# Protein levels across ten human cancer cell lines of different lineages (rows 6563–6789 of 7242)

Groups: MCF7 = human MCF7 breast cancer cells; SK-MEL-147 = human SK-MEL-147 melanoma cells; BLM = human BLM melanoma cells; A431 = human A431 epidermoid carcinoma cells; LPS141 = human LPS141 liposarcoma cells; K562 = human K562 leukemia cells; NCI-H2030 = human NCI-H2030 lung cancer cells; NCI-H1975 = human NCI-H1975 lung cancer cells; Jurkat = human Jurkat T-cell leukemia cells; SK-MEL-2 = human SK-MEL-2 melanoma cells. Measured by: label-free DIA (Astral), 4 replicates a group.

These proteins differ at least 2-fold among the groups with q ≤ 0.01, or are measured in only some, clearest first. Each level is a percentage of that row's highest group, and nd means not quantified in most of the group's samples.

| gene | MCF7 | SK-MEL-147 | BLM | A431 | LPS141 | K562 | NCI-H2030 | NCI-H1975 | Jurkat | SK-MEL-2 |
| --- | --- | --- | --- | --- | --- | --- | --- | --- | --- | --- |
| TTC21B | 49 | 50 | 78 | 83 | 61 | 72 | 89 | 100 | 60 | 74 |
| RFXAP | 74 | 76 | 44 | 53 | 35 | 80 | 75 | 44 | 100 | 44 |
| GPRC5B | nd | nd | nd | nd | 24 | nd | nd | nd | nd | 100 |
| TEC | nd | nd | nd | 41 | nd | 100 | 36 | 46 | nd | 36 |
| VHL | 100 | 58 | 60 | 60 | 70 | 92 | 90 | 38 | 50 | 35 |
| SH3GL2 | nd | nd | nd | nd | 37 | nd | nd | nd | 100 | nd |
| GALT | 43 | 45 | 74 | 81 | nd | 88 | 43 | 49 | 83 | 100 |
| CCDC51 | 49 | 43 | 37 | 34 | 53 | 47 | 57 | 100 | 48 | 86 |
| NFATC3 | 43 | 48 | 47 | 55 | 47 | 92 | 55 | 68 | 100 | 32 |
| RNF167 | 100 | 57 | 44 | 47 | 42 | 36 | 52 | 78 | 31 | 67 |
| PPP4R2 | 100 | 65 | 47 | 57 | 56 | 53 | 67 | 50 | 56 | 59 |
| ZNF646 | 76 | 83 | 52 | nd | 76 | 81 | 60 | 28 | 100 | 70 |
| SEL1L3 | nd | nd | nd | 100 | 69 | 47 | 42 | nd | nd | nd |
| ANKIB1 | 85 | 62 | 64 | 86 | 64 | 37 | 54 | 99 | 40 | 100 |
| ZBTB48 | nd | nd | 73 | 31 | 53 | 100 | 25 | nd | nd | 40 |
| PRRT3 | 100 | nd | nd | nd | nd | nd | 36 | nd | nd | nd |
| SSU72 | 64 | 67 | 63 | 74 | 63 | 83 | 100 | 45 | 77 | 94 |
| SIRT2 | 57 | 70 | 81 | 72 | 67 | 100 | 58 | 55 | 71 | 50 |
| SKIL | 30 | nd | 64 | 100 | 68 | 52 | 77 | 28 | nd | 45 |
| STK11 | 83 | 72 | 43 | 68 | 64 | 100 | nd | 76 | 67 | 43 |
| HACD1 | 40 | 67 | 49 | 45 | 73 | nd | 100 | 86 | 49 | nd |
| ARID3B | 28 | nd | nd | nd | 34 | 100 | nd | nd | 56 | 48 |
| EEF1D | 62 | 69 | 83 | 81 | 100 | 65 | 52 | 86 | 54 | 47 |
| ZNF581 | 69 | 83 | 100 | 37 | 59 | 55 | 85 | 47 | 68 | 65 |
| FIZ1 | 59 | 97 | 100 | 53 | 73 | 74 | 68 | 47 | 36 | 67 |
| SOX10 | nd | 49 | nd | nd | nd | nd | nd | nd | nd | 100 |
| SGSM3 | 100 | nd | nd | 29 | nd | 26 | 38 | 26 | 50 | nd |
| ANXA2P2 | nd | 92 | nd | nd | 100 | nd | 33 | 62 | nd | nd |
| MAU2 | 51 | 49 | 43 | 77 | 77 | 60 | 51 | 100 | 51 | 35 |
| TPGS1 | nd | 42 | 29 | 33 | nd | nd | 40 | 49 | 47 | 100 |
| TAF1A | nd | 100 | 62 | 56 | 53 | nd | 65 | 48 | 100 | 77 |
| HECA | 100 | nd | nd | 62 | 73 | nd | 28 | nd | 91 | 79 |
| IPPK | 51 | 100 | 74 | 36 | 38 | nd | 28 | 50 | nd | 49 |
| ZNF143 | 55 | 82 | 80 | 66 | 77 | 100 | 53 | 49 | 76 | 51 |
| VPS13B | 89 | 62 | 53 | 63 | 100 | 50 | 90 | 44 | 67 | 45 |
| CASTOR2 | 100 | nd | nd | 54 | nd | 42 | 75 | 78 | 62 | 41 |
| DALRD3 | 61 | 100 | 52 | 36 | 45 | nd | nd | 52 | 64 | 94 |
| RPP14 | 65 | 76 | 78 | 47 | 54 | 37 | 84 | 100 | 60 | 71 |
| OAF | nd | 89 | nd | 40 | nd | nd | nd | 100 | nd | 58 |
| GPN3 | 48 | 84 | 69 | 100 | 87 | 82 | 59 | 33 | 71 | 60 |
| SIKE1 | 67 | 39 | nd | 100 | 74 | 60 | 39 | 42 | 65 | nd |
| SAP30 | 87 | 85 | 53 | 68 | 80 | 99 | 50 | 100 | 99 | 91 |
| RNPS1 | 72 | 64 | 65 | 52 | 59 | 88 | 72 | 49 | 100 | 59 |
| CHCHD1 | 84 | 84 | 93 | 77 | 50 | 100 | 91 | 67 | 65 | 68 |
| DTNB | nd | 55 | nd | 100 | 46 | nd | 75 | 38 | nd | 74 |
| MNX1 | 100 | 53 | nd | nd | nd | 39 | 43 | nd | 59 | nd |
| E4F1 | 49 | 49 | 41 | 39 | 32 | 100 | nd | 37 | 31 | nd |
| ARHGAP21 | 45 | nd | 84 | 68 | 53 | 66 | 60 | 100 | nd | 69 |
| UFM1 | 94 | 100 | 96 | 57 | 52 | 60 | 86 | 49 | 67 | 47 |
| STARD3NL | 48 | 84 | 51 | 48 | 98 | 46 | 70 | 40 | 100 | 70 |
| COX18 | 60 | 66 | 36 | 61 | 47 | 100 | nd | 92 | 74 | 56 |
| PIAS4 | 85 | 65 | 43 | 73 | 88 | 46 | 49 | 82 | 100 | 61 |
| OTUD3 | 55 | 43 | 59 | nd | 100 | 63 | nd | nd | 43 | 29 |
| SMIM8 | 62 | 66 | 55 | nd | 44 | 100 | 55 | 28 | 59 | 47 |
| FAT3 | nd | nd | nd | 54 | nd | 35 | 34 | nd | 100 | nd |
| RBL2 | 100 | 42 | 31 | nd | 64 | nd | 48 | 42 | 44 | nd |
| ZSCAN18 | nd | nd | nd | nd | nd | nd | 34 | 100 | nd | nd |
| SERPINB2 | nd | 57 | nd | 100 | nd | nd | nd | nd | nd | nd |
| C9orf50 | nd | 62 | 46 | 48 | nd | 73 | 33 | 100 | 37 | 30 |
| TFDP2 | nd | nd | nd | nd | nd | 30 | 36 | 34 | 100 | 35 |
| KDM1B | 68 | 73 | 51 | 65 | 100 | 95 | 82 | 48 | 82 | 67 |
| NAIF1 | 42 | 31 | 93 | 26 | nd | 67 | 71 | 37 | 100 | nd |
| PSMC2 | 61 | 63 | 69 | 100 | 56 | 63 | 73 | 71 | 62 | 49 |
| LATS1 | 76 | 50 | 100 | 95 | 89 | 94 | 74 | 58 | 42 | 61 |
| ARFIP2 | 44 | 100 | 75 | 60 | nd | 39 | 32 | 58 | nd | 86 |
| ZNF608 | nd | 38 | nd | nd | nd | nd | nd | 79 | nd | 100 |
| TAL1 | nd | nd | nd | nd | nd | 52 | nd | nd | 100 | nd |
| STYX | 100 | 58 | 69 | 55 | 48 | 48 | 73 | 77 | 71 | 45 |
| AGO4/AGO3/AGO1 | 63 | 42 | 25 | 69 | 27 | 100 | 32 | 55 | 59 | 40 |
| PKN3 | nd | 43 | 48 | nd | 44 | 100 | 40 | 39 | nd | nd |
| BDKRB2 | nd | nd | nd | 47 | 100 | nd | nd | 27 | nd | nd |
| CDCA4 | nd | 86 | 81 | nd | 48 | nd | 100 | nd | nd | 42 |
| MST1R | nd | nd | nd | 100 | nd | nd | 61 | 46 | nd | nd |
| ENTR1 | 51 | 100 | 46 | nd | 42 | 49 | nd | 89 | 56 | 53 |
| CHFR | 83 | 100 | nd | 36 | nd | 71 | nd | 50 | nd | 71 |
| DHX58 | nd | nd | nd | 100 | nd | nd | 29 | nd | nd | nd |
| TUSC1 | 73 | 100 | 38 | nd | 61 | nd | 78 | 49 | nd | 56 |
| FPGT | 47 | 65 | 62 | 65 | 67 | 100 | 86 | 42 | 42 | 53 |
| EAF1 | 71 | 81 | 85 | 45 | 82 | 91 | 82 | 71 | 100 | 82 |
| MT-ND1 | 45 | 38 | nd | 100 | nd | 68 | 92 | 96 | nd | 66 |
| IL1RAP | nd | 40 | nd | 52 | 74 | nd | nd | 93 | 49 | 100 |
| NCR3LG1 | nd | 41 | 58 | nd | 30 | 100 | 23 | nd | 27 | nd |
| NRBP2 | nd | 40 | 40 | 33 | nd | 100 | 26 | nd | nd | 40 |
| KIF18B | 46 | 73 | 89 | 52 | 100 | 86 | 85 | 53 | 56 | 67 |
| ZBTB33 | 67 | 58 | 52 | 65 | 78 | 65 | 41 | 100 | 65 | 79 |
| CCDC167 | 28 | 29 | nd | nd | 79 | 54 | nd | 100 | 94 | nd |
| PANK2 | 62 | 100 | 55 | 80 | 76 | 50 | 51 | 69 | 65 | 77 |
| IRF2 | 42 | 59 | 48 | 100 | 40 | 78 | nd | 50 | 64 | 76 |
| PGS1 | 53 | 49 | 60 | 46 | 100 | 63 | 35 | 32 | 68 | 55 |
| CENPO | 70 | 91 | 66 | 65 | 58 | 36 | 54 | nd | 100 | 60 |
| DENND2B | nd | 63 | 48 | 57 | 47 | nd | nd | 100 | nd | 61 |
| PRSS23 | nd | 35 | 39 | nd | 51 | nd | nd | 100 | nd | nd |
| PRR36 | 100 | nd | nd | nd | nd | nd | nd | nd | 42 | nd |
| PPP4R4 | nd | nd | nd | 100 | nd | nd | 35 | nd | nd | nd |
| EIF1AX | 44 | 56 | 51 | 94 | 46 | 96 | 70 | 100 | 45 | 51 |
| CNST | 56 | 100 | 53 | 46 | 49 | 98 | 46 | 41 | 56 | 93 |
| SLMAP | 48 | 97 | 65 | 81 | 100 | 84 | 72 | 86 | 65 | 73 |
| MLST8 | 66 | 49 | 71 | 74 | 79 | 97 | 69 | 60 | 100 | 60 |
| MT-ATP6 | 63 | nd | 36 | 57 | 39 | 100 | 78 | 25 | nd | 74 |
| NDUFA3 | 74 | 62 | 97 | 74 | 49 | 52 | 100 | 80 | 48 | 74 |
| TTN | nd | 65 | 100 | nd | nd | 33 | 54 | nd | nd | 59 |
| ZBTB40 | 100 | 67 | 79 | 61 | 90 | 66 | 43 | 53 | 65 | 55 |
| ARHGAP24 | nd | nd | nd | 29 | nd | 46 | 100 | 70 | nd | 100 |
| EIF2AK1 | 68 | nd | 41 | 100 | 39 | 61 | nd | nd | 42 | nd |
| TADA2B | 100 | 42 | 54 | 66 | 67 | 92 | 54 | 67 | 57 | 73 |
| ARHGAP23 | nd | nd | 100 | 97 | 90 | nd | nd | 66 | 45 | nd |
| RAB39A | nd | 42 | nd | nd | 44 | nd | 100 | nd | nd | nd |
| VEPH1 | nd | 70 | 44 | nd | 100 | nd | nd | nd | nd | nd |
| GBA2 | 82 | nd | nd | nd | nd | 79 | nd | nd | 31 | 100 |
| TANGO2 | 76 | nd | nd | 62 | nd | 100 | nd | nd | 33 | 35 |
| KAT6B | 100 | nd | 51 | nd | nd | nd | nd | 29 | 32 | nd |
| ZNF195 | nd | 76 | 100 | nd | 40 | 35 | 33 | 44 | 60 | nd |
| MRPL41 | 81 | 89 | 100 | 66 | 48 | 77 | 70 | 81 | 55 | 73 |
| TTC3 | 77 | 74 | 47 | 77 | 88 | 39 | 100 | 37 | 52 | 42 |
| SPN | nd | nd | nd | nd | nd | 100 | nd | nd | 45 | nd |
| MFSD6 | 96 | 37 | nd | 100 | nd | 74 | nd | nd | 87 | 69 |
| PCED1B | nd | nd | nd | 100 | nd | nd | nd | 33 | nd | nd |
| TMEM238 | 99 | nd | nd | 100 | nd | nd | 44 | 45 | nd | nd |
| CDC25B | nd | nd | 62 | nd | 65 | 40 | 100 | 60 | 67 | 38 |
| ZNF324 | 35 | 73 | 100 | 50 | 50 | 66 | nd | 50 | 71 | 44 |
| PARL | 100 | 37 | 55 | 96 | 40 | 59 | 37 | 44 | 57 | 93 |
| NRIP1 | 100 | 86 | 25 | 82 | nd | 28 | nd | nd | nd | nd |
| ITPKB | 79 | 46 | nd | 23 | 45 | nd | nd | nd | 44 | 100 |
| PROCR | nd | 79 | 31 | 83 | nd | nd | 88 | 100 | nd | nd |
| ABI3 | nd | nd | nd | nd | 34 | nd | nd | nd | 100 | nd |
| CCDC106 | 48 | 100 | 94 | 25 | nd | nd | 84 | nd | nd | 47 |
| NAF1 | 41 | 80 | 84 | 67 | 73 | 100 | 54 | 66 | 85 | 57 |
| C9orf85 | nd | 40 | 43 | 29 | 29 | 46 | 27 | 55 | 48 | 100 |
| FAM193A | 52 | 94 | 72 | 43 | 47 | 100 | 85 | 79 | 43 | 40 |
| CASP8AP2 | nd | 48 | 70 | 69 | 43 | 39 | 78 | 56 | 100 | 44 |
| NRAS/KRAS/HRAS | 94 | 56 | 56 | 71 | 70 | 36 | 36 | 43 | 81 | 100 |
| UBE2N/UBE2NL | 67 | 94 | 63 | 58 | 63 | 69 | 56 | 47 | 71 | 100 |
| PHC2 | 35 | 95 | 73 | nd | 100 | 49 | nd | nd | nd | 90 |
| PRPF40B | 44 | 44 | nd | 53 | nd | 42 | 68 | nd | 65 | 100 |
| PYROXD2 | 100 | nd | nd | nd | 38 | nd | nd | nd | nd | 99 |
| DTNA | 100 | 48 | nd | nd | 45 | nd | nd | nd | nd | nd |
| MRPL35 | 55 | 74 | 100 | 64 | 51 | 64 | 73 | 60 | 39 | 53 |
| INAVA | 33 | 32 | nd | 100 | 39 | nd | nd | nd | nd | nd |
| RNFT1 | 38 | nd | 33 | nd | 100 | nd | nd | 37 | nd | nd |
| NOL6 | 49 | 60 | 57 | 48 | 42 | 55 | 53 | 60 | 74 | 100 |
| HNRNPC | 68 | 60 | 43 | 60 | 50 | 100 | 54 | 49 | 62 | 42 |
| BACE2 | nd | 100 | nd | 55 | 33 | nd | 36 | nd | nd | 65 |
| HENMT1 | 79 | nd | nd | 100 | nd | nd | 41 | nd | 77 | nd |
| PDCD7 | 44 | 50 | 55 | 47 | 63 | 100 | 63 | 44 | 88 | 51 |
| UBE2V1 | 100 | 53 | 59 | 32 | 39 | 43 | 55 | 35 | 37 | 45 |
| LYRM4 | 31 | 59 | 58 | 92 | 46 | 83 | 100 | 80 | 78 | 70 |
| KLHDC8B | nd | nd | nd | nd | nd | 100 | 40 | 56 | nd | nd |
| RALGAPA2 | 100 | 53 | nd | 65 | 40 | nd | 39 | 28 | 50 | 43 |
| KIF3C | nd | nd | nd | 35 | nd | nd | 49 | 100 | nd | 35 |
| EME1 | nd | 57 | 45 | 54 | 70 | 99 | nd | nd | 100 | 44 |
| JMJD8 | nd | 95 | nd | 100 | nd | nd | nd | nd | 36 | 45 |
| SLC35E1 | 85 | 99 | 56 | 57 | 80 | 44 | 50 | 100 | 64 | 47 |
| SERINC3 | 50 | 69 | 100 | 66 | 51 | nd | 78 | 44 | 37 | 57 |
| TOMM22 | 57 | 88 | 67 | 57 | 58 | 59 | 100 | 76 | 48 | 50 |
| ADRB2 | nd | nd | 41 | 100 | 62 | nd | nd | nd | nd | nd |
| CADM1 | 59 | 34 | 72 | nd | 96 | nd | nd | 52 | 29 | 100 |
| DKK1 | nd | nd | 100 | nd | nd | 43 | 64 | 66 | nd | nd |
| SLC43A2 | 100 | nd | nd | nd | nd | nd | nd | 34 | nd | nd |
| CACHD1 | nd | 53 | 67 | 100 | 73 | nd | 59 | nd | 37 | 51 |
| VPS28 | 65 | 89 | 68 | 57 | 67 | 100 | 41 | 43 | 58 | 56 |
| TMEM175 | 86 | 34 | nd | 42 | 77 | 92 | 31 | 100 | 37 | 91 |
| PANK1 | 100 | 51 | 27 | 53 | 42 | 47 | 66 | 87 | 59 | 58 |
| GAMT | nd | 55 | nd | nd | 33 | 42 | nd | 28 | 100 | 30 |
| SOS2 | 65 | nd | nd | 43 | 35 | 65 | 100 | 72 | nd | 29 |
| RINL | nd | nd | nd | nd | nd | 41 | nd | nd | 100 | nd |
| NABP2 | 92 | 66 | 100 | 93 | 77 | 43 | 81 | 64 | 69 | 71 |
| GPR108 | 82 | 55 | 43 | 70 | 100 | nd | 34 | 50 | 53 | 63 |
| NECTIN3 | nd | 100 | 67 | nd | 86 | nd | nd | 42 | nd | 50 |
| ELOVL7 | 100 | nd | nd | 97 | 76 | 37 | nd | nd | nd | 51 |
| PHC1 | nd | 54 | nd | nd | 49 | nd | 100 | nd | 72 | 52 |
| TIA1 | 29 | 86 | 30 | 44 | 64 | 84 | 100 | 46 | 75 | 41 |
| PTS | nd | 70 | 33 | nd | 100 | nd | 70 | 79 | nd | 60 |
| SMAD1 | 53 | 65 | 84 | 100 | 64 | nd | 57 | 93 | 99 | 50 |
| SH3GL3 | nd | nd | nd | nd | 42 | 100 | nd | nd | nd | nd |
| BCOR | 60 | 51 | 47 | 38 | 53 | 100 | 26 | 41 | 57 | 28 |
| POLR3K | nd | 47 | nd | 33 | nd | 100 | 46 | 44 | 30 | 60 |
| UBE2E1 | nd | 87 | 100 | 43 | 65 | 29 | nd | 46 | nd | 76 |
| ENPP1 | 100 | nd | 44 | nd | 72 | nd | 82 | nd | nd | 53 |
| NCOA1 | nd | 42 | 39 | 54 | 59 | 100 | 62 | nd | 78 | 47 |
| MAP3K11 | 100 | 83 | 56 | 55 | 42 | nd | nd | 62 | 29 | 52 |
| TBC1D7 | 71 | 31 | 42 | 60 | 42 | 45 | 50 | 55 | 73 | 100 |
| HSPBAP1 | nd | 40 | 49 | 100 | 38 | nd | nd | 26 | 43 | 49 |
| SYNGR3 | 100 | 33 | nd | nd | nd | nd | nd | nd | nd | nd |
| MAST2 | 70 | 100 | 96 | 56 | 83 | 71 | 66 | 79 | 46 | 59 |
| OAS1 | nd | nd | nd | 100 | nd | nd | 33 | nd | nd | 85 |
| ENC1 | nd | 58 | 36 | nd | 100 | nd | nd | 57 | nd | nd |
| TCEAL8 | nd | 35 | nd | nd | nd | nd | 100 | nd | nd | nd |
| ALG10/ALG10B | 100 | 54 | 60 | 69 | 59 | 44 | 79 | 46 | 72 | 72 |
| PDXK | 89 | nd | nd | 48 | 85 | 100 | 41 | 58 | nd | nd |
| SMAD5/SMAD1 | 44 | 70 | 100 | 71 | 85 | 52 | 35 | 87 | 56 | 77 |
| DYNLL2/DYNLL1 | 100 | 52 | 68 | 56 | 57 | 34 | 74 | 63 | 37 | 75 |
| ZNF410 | 76 | 42 | 49 | 100 | nd | nd | 40 | 43 | 55 | 38 |
| ST14 | 41 | nd | nd | 100 | nd | nd | nd | nd | nd | nd |
| LRRC45 | 90 | nd | 53 | 72 | 92 | nd | 39 | nd | 100 | nd |
| TOMM5 | 90 | 71 | 100 | 59 | 54 | nd | 96 | 81 | nd | 47 |
| PTPRM | nd | 32 | nd | nd | 100 | nd | 63 | nd | nd | 76 |
| TMEM222 | 93 | 43 | 70 | 43 | 76 | 82 | 72 | 62 | 70 | 100 |
| GRM1 | nd | 47 | 100 | nd | 57 | nd | 67 | 60 | 93 | 90 |
| NCOA6 | 91 | 100 | 64 | 57 | 44 | 74 | 50 | 78 | 72 | 98 |
| PER1 | 36 | nd | nd | nd | nd | nd | 100 | 49 | 50 | 37 |
| ASAP3 | nd | nd | nd | nd | 53 | 100 | 51 | 97 | 32 | 54 |
| KLHL36 | 80 | 69 | 74 | 74 | 47 | 100 | 47 | 39 | nd | 89 |
| IFNGR1 | 72 | nd | 54 | 68 | 100 | 45 | 89 | 91 | 64 | 84 |
| ENTPD6 | 82 | 62 | 46 | 55 | 42 | nd | 100 | 97 | 41 | 61 |
| TSPYL4 | 44 | 73 | 48 | 100 | nd | nd | 49 | nd | 88 | nd |
| ADAT3 | 41 | 73 | 42 | 74 | 49 | 100 | 45 | 49 | 59 | 83 |
| TMCC3 | nd | 100 | nd | 74 | 49 | nd | nd | nd | nd | 43 |
| BBC3 | 33 | nd | nd | nd | nd | 100 | nd | nd | nd | 29 |
| APBA2 | nd | 73 | 29 | nd | 100 | 57 | 45 | nd | 29 | nd |
| SLC12A6 | 44 | nd | nd | 100 | 36 | 66 | nd | 41 | nd | 25 |
| DUSP9 | 28 | nd | nd | nd | 55 | 100 | nd | 88 | 41 | 41 |
| LRRC8B | nd | 50 | nd | 100 | 48 | 60 | 33 | nd | nd | nd |
| C9orf40 | nd | 58 | 97 | 58 | nd | 68 | 38 | 100 | 90 | 52 |
| FAM117A | nd | nd | nd | 42 | nd | 100 | nd | nd | 64 | nd |
| FCHSD2 | 42 | 100 | 57 | 65 | 74 | 47 | 89 | 87 | 92 | 44 |
| ALG8 | 88 | 64 | 70 | 37 | 67 | 74 | 51 | 100 | 53 | 60 |
| EPB41L3 | nd | 62 | nd | nd | 100 | nd | nd | nd | nd | 90 |
| KIAA2013 | 100 | 63 | 75 | 59 | 70 | 50 | 59 | 70 | 69 | 74 |
| HNRNPA3 | 83 | 96 | 72 | 60 | 77 | 100 | 88 | 46 | 98 | 75 |
| RPGR | nd | 61 | nd | nd | 28 | nd | nd | 58 | 100 | 86 |
| MBOAT1 | 84 | nd | nd | nd | 51 | 51 | nd | nd | 35 | 100 |
| TRIM7 | nd | 56 | nd | nd | 34 | nd | 100 | nd | nd | nd |
| KAZN | 52 | nd | nd | 100 | 59 | 58 | nd | nd | 45 | 55 |
| CRACDL | 100 | nd | nd | 31 | nd | nd | nd | nd | nd | nd |
| SLC35E2B | 100 | nd | 36 | nd | nd | nd | nd | nd | 93 | nd |
| INO80D | 90 | 86 | 100 | 31 | 80 | 44 | 64 | nd | 58 | 80 |
| TMSB4X | 100 | 38 | nd | nd | nd | nd | 39 | 37 | 28 | nd |